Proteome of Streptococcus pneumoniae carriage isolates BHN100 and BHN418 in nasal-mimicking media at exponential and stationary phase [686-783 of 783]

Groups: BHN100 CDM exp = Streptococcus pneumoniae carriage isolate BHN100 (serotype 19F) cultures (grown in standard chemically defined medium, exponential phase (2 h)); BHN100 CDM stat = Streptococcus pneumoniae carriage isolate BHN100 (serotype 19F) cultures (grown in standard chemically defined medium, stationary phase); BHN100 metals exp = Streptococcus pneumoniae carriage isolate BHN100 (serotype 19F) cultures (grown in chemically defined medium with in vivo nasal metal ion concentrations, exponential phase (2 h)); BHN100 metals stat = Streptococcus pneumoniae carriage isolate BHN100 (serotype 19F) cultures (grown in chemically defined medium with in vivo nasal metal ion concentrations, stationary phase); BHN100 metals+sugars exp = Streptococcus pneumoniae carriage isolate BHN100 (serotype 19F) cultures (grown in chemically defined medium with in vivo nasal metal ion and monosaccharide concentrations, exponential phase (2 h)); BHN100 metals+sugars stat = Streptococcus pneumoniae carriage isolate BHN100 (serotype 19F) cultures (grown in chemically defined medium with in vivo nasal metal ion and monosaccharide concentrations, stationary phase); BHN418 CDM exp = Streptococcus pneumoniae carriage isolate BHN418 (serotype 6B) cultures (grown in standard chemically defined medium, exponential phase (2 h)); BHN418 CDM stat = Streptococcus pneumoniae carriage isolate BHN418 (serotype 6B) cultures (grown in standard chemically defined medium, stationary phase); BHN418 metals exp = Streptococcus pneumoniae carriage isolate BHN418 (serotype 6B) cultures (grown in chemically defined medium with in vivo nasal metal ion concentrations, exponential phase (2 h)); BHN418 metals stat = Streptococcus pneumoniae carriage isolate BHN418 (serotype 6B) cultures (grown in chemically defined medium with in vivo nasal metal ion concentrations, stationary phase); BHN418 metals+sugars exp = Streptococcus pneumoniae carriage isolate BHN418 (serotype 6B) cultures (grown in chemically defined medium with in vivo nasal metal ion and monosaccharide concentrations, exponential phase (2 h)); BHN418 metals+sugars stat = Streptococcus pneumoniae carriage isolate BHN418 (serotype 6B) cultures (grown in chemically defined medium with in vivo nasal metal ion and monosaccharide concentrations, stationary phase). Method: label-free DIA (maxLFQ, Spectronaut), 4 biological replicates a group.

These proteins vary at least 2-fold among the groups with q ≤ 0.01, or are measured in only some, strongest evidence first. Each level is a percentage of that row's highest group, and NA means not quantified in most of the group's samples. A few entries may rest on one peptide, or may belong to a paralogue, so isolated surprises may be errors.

id	description	BHN100 CDM exp	BHN100 CDM stat	BHN100 metals exp	BHN100 metals stat	BHN100 metals+sugars exp	BHN100 metals+sugars stat	BHN418 CDM exp	BHN418 CDM stat	BHN418 metals exp	BHN418 metals stat	BHN418 metals+sugars exp	BHN418 metals+sugars stat
BHN100_00804	hypothetical protein	44	70	53	63	45	67	62	100	51	54	50	68
BHN100_01121	Inosine-5'-monophosphate dehydrogenase	71	59	97	69	47	55	100	81	89	98	64	61
BHN100_00353	1-acyl-sn-glycerol-3-phosphate acyltransferase	82	98	66	100	39	58	76	99	78	90	65	62
BHN100_00116	Bifunctional folate synthesis protein	36	54	52	41	37	32	67	100	60	66	48	48
BHN100_01664	Pyruvate oxidase	72	68	84	58	61	87	87	67	68	45	64	100
BHN418_01398	DNA topoisomerase 1	63	52	44	70	100	80	61	53	71	57	80	65
BHN100_00127	Aminopeptidase C	80	61	100	55	65	50	86	53	59	66	52	48
BHN100_00509	hypothetical protein	61	58	87	54	56	64	100	76	59	62	47	52
BHN100_01412	Ribosomal silencing factor RsfS	30	56	49	50	49	60	52	97	49	100	60	62
BHN100_00415	Homoserine dehydrogenase	100	73	73	71	50	64	94	78	66	46	69	69
BHN100_01513	DNA-directed RNA polymerase subunit alpha	72	57	76	64	51	50	100	59	87	75	70	66
BHN100_00313	Bifunctional riboflavin kinase/FMN adenylyltransferase	100	50	77	47	56	42	34	33	57	34	49	48
BHN100_00454	Fructose-1,6-bisphosphatase/inositol-1-monophosphatase	96	75	100	74	77	74	99	36	89	39	87	67
BHN100_00427	Prephenate dehydrogenase	59	100	36	89	46	67	35	75	58	56	65	64
BHN100_01860	Dihydroorotase	62	69	100	62	56	65	79	54	64	48	42	55
BHN100_01517	2,3-bisphosphoglycerate-dependent phosphoglycerate mutase	75	84	76	62	48	52	75	100	53	67	42	62
BHN100_01709	FeS cluster assembly protein SufB	99	94	91	59	35	45	100	91	76	33	54	55
BHN100_01989	Trigger factor	78	50	100	54	60	53	75	46	72	59	62	52
BHN100_01469	hypothetical protein	55	56	79	60	38	37	68	82	77	100	53	57
BHN100_00671	Transcription elongation factor GreA	93	65	78	48	57	39	100	66	65	58	61	51
BHN100_01685	High-affinity branched-chain amino acid transport ATP-binding protein LivF	100	56	68	62	44	45	77	72	92	58	85	56
BHN100_00130	Aminopeptidase PepS	78	100	67	82	60	71	36	84	50	78	48	61
BHN100_01243	D-alanine--D-alanyl carrier protein ligase	58	61	100	70	87	49	91	53	49	71	51	46
BHN100_01479	Cardiolipin synthase	30	39	43	32	53	54	100	43	44	36	49	73
BHN100_01039	Branched-chain-amino-acid aminotransferase	100	47	58	53	48	44	74	40	60	35	54	40
BHN100_01316	Putative competence-damage inducible protein	80	100	45	95	60	89	39	92	58	71	59	72
BHN100_00724	Peptide deformylase	100	81	44	79	53	64	59	81	40	50	41	65
BHN100_01283	Thiamine pyrophosphokinase	58	45	67	65	64	94	62	44	66	89	86	100
BHN100_00602	hypothetical protein	59	49	55	43	42	44	100	54	63	62	49	59
BHN100_00081	Oligopeptide transport system permease protein OppC	83	61	94	55	51	51	100	50	84	66	68	62
BHN100_01159	Gamma-glutamyl phosphate reductase	87	71	100	80	48	50	91	95	71	79	57	64
BHN100_00091	Bifunctional ligase/repressor BirA	68	75	53	83	67	100	41	85	40	65	53	72
BHN100_01764	hypothetical protein	69	100	65	65	55	54	54	74	60	50	57	48
BHN100_01713	D-alanyl-D-alanine carboxypeptidase DacA	93	63	98	72	100	57	72	46	66	66	85	55
BHN100_01835	Thiosulfate sulfurtransferase GlpE	93	100	36	69	56	57	57	79	50	70	52	53
BHN100_00416	Adapter protein MecA	100	62	62	67	75	47	71	71	64	65	81	44
BHN100_00645	Putative HMP/thiamine import ATP-binding protein YkoD	56	61	36	56	39	36	100	90	71	76	88	59
BHN100_00088	Multiple sugar-binding protein	37	100	55	94	50	87	32	80	34	47	44	85
BHN100_01478	hypothetical protein	42	37	100	35	46	37	56	39	48	32	35	35
BHN100_01454	hypothetical protein	100	66	66	46	59	61	42	34	40	32	55	56
BHN100_00444	Alpha-acetolactate decarboxylase	74	82	85	65	52	67	100	66	85	48	36	84
BHN100_00432	Ribosomal RNA large subunit methyltransferase I	100	54	90	73	88	66	99	48	81	60	84	59
BHN100_01163	Initiation-control protein YabA	74	74	90	53	43	47	72	100	56	54	51	79
BHN100_01315	Biofilm regulatory protein A	93	91	98	84	86	49	100	85	93	88	91	50
BHN100_01972	Cell cycle protein GpsB	100	96	87	51	39	57	75	100	65	60	53	64
BHN100_01588	hypothetical protein	37	42	53	75	100	49	43	42	34	61	66	52
BHN100_00711	putative NADH oxidase	49	62	74	65	62	100	80	79	73	67	63	97
BHN100_01790	Putative metallo-hydrolase YycJ	70	54	33	58	61	71	76	76	100	58	92	79
BHN100_01663	putative copper-transporting ATPase PacS	37	62	81	86	85	78	43	69	83	100	71	78
BHN100_01773	Glucose-6-phosphate 1-dehydrogenase	75	75	92	100	64	66	79	73	58	51	49	60
BHN100_01927	HTH-type transcriptional repressor GamR	89	68	78	71	50	56	94	94	75	100	63	76
BHN100_01952	hypothetical protein	80	100	86	63	34	45	96	88	57	72	43	49
BHN100_00973	Fructose-bisphosphate aldolase	91	71	88	63	67	49	100	50	88	90	62	56
BHN100_00163	hypothetical protein	80	100	93	92	80	41	67	64	52	49	35	41
BHN100_01687	Peptide chain release factor 2	93	68	45	84	67	74	80	77	79	100	97	86
BHN100_00295	Thiol-disulfide oxidoreductase ResA	38	51	33	59	66	60	37	100	77	58	70	69
BHN100_01731	DNA polymerase III subunit alpha	56	75	37	84	89	100	46	70	79	80	79	99
BHN100_01751	Arginine--tRNA ligase	65	73	68	62	49	62	63	100	62	79	60	61
BHN100_01515	hypothetical protein	91	96	45	85	50	71	100	77	67	91	64	63
BHN100_01191	Peptide chain release factor 1	80	84	56	72	74	74	44	100	58	75	72	78
BHN100_00667	UDP-N-acetylmuramate--L-alanine ligase	74	62	99	60	72	40	92	81	100	70	76	66
BHN100_01781	putative transcription repressor NiaR	91	56	92	44	39	43	100	47	73	44	45	44
BHN100_00195	Redox-sensing transcriptional repressor Rex	77	95	93	73	50	85	100	84	61	85	50	69
BHN100_01135	Elongation factor Ts	72	45	100	48	60	46	73	52	75	68	55	50
BHN100_00519	Putative phosphatase	100	89	69	84	65	78	61	80	49	55	61	46
BHN100_00180	30S ribosomal protein S6	100	61	88	41	56	49	81	56	85	47	70	54
BHN100_01323	DNA repair protein RecN	81	75	53	98	80	100	39	61	55	68	60	65
BHN100_00508	hypothetical protein	100	82	87	77	58	57	40	56	58	46	41	50
BHN100_01502	50S ribosomal protein L6	92	46	57	50	53	42	100	54	78	46	63	53
BHN100_01511	30S ribosomal protein S13	97	59	89	66	82	43	98	73	100	71	69	58
BHN100_00217	hypothetical protein	83	64	59	70	48	71	83	87	91	100	84	90
BHN100_01291	Putative TrmH family tRNA/rRNA methyltransferase	100	71	91	88	88	68	47	50	46	79	63	47
BHN100_01840	Adaptive-response sensory-kinase SasA	72	85	39	83	88	100	61	36	76	50	88	36
BHN100_01556	Glyceraldehyde-3-phosphate dehydrogenase	77	59	100	54	49	47	81	60	71	73	47	59
BHN100_01969	Penicillin-binding protein 1A	72	57	100	60	55	57	83	58	79	69	49	56
BHN100_00159	Ferredoxin--NADP reductase 2	53	66	48	99	96	70	46	70	81	85	100	89
BHN100_01464	Holliday junction ATP-dependent DNA helicase RuvA	92	93	97	87	66	67	100	71	71	48	53	63
BHN100_01278	putative ABC transporter ATP-binding protein YknY	57	76	41	100	54	52	39	59	52	55	43	37
BHN100_00764	Formamidopyrimidine-DNA glycosylase	66	58	52	53	47	45	44	100	63	50	65	47
BHN100_01958	tRNA N6-adenosine threonylcarbamoyltransferase	55	69	54	80	100	67	41	69	58	64	55	57
BHN100_00348	UDP-glucose 4-epimerase	72	79	72	63	46	73	84	100	59	76	61	74
BHN100_00054	NADP-dependent 3-hydroxy acid dehydrogenase YdfG	45	53	58	60	77	76	88	77	100	98	79	90
BHN100_01742	putative ABC transporter permease YknZ	96	84	61	99	78	100	42	42	61	70	82	52
BHN100_01001	Lipid II isoglutaminyl synthase (glutamine-hydrolyzing) subunit MurT	46	47	100	61	75	61	80	63	69	52	68	59
BHN100_01327	Exodeoxyribonuclease 7 small subunit	100	84	71	77	43	47	87	79	88	77	75	97
BHN100_01073	Hypoxanthine-guanine phosphoribosyltransferase	70	52	42	58	90	76	72	56	65	74	100	86
BHN100_01976	Response regulator ArlR	49	72	99	89	89	92	63	84	76	100	81	90
BHN100_01414	hypothetical protein	69	59	46	75	75	65	63	91	81	100	89	79
BHN100_01978	Galactokinase	51	57	100	54	68	67	85	40	84	74	77	61
BHN100_00445	HTH-type transcriptional regulatory protein GabR	52	92	69	100	98	56	42	85	43	60	54	45
BHN100_00583	Ribose-5-phosphate isomerase A	77	57	69	52	43	81	76	100	70	74	59	83
BHN100_00550	ATP-dependent helicase/deoxyribonuclease subunit B	67	59	52	60	100	77	48	52	66	46	89	59
BHN100_00160	Cyclic di-AMP synthase CdaA	78	100	75	94	62	84	68	97	61	63	50	73
BHN100_01489	50S ribosomal protein L23	77	57	76	53	58	42	100	67	83	65	74	63
BHN100_00834	Xanthine phosphoribosyltransferase	97	64	60	52	81	84	71	45	58	70	100	80
BHN100_00937	hypothetical protein	60	81	63	74	58	47	77	100	91	97	60	55
BHN100_01582	Ribosome-binding factor A	47	79	44	81	52	51	51	100	79	88	70	63
BHN100_00760	Ribonuclease R	95	92	93	84	100	68	72	95	69	49	78	59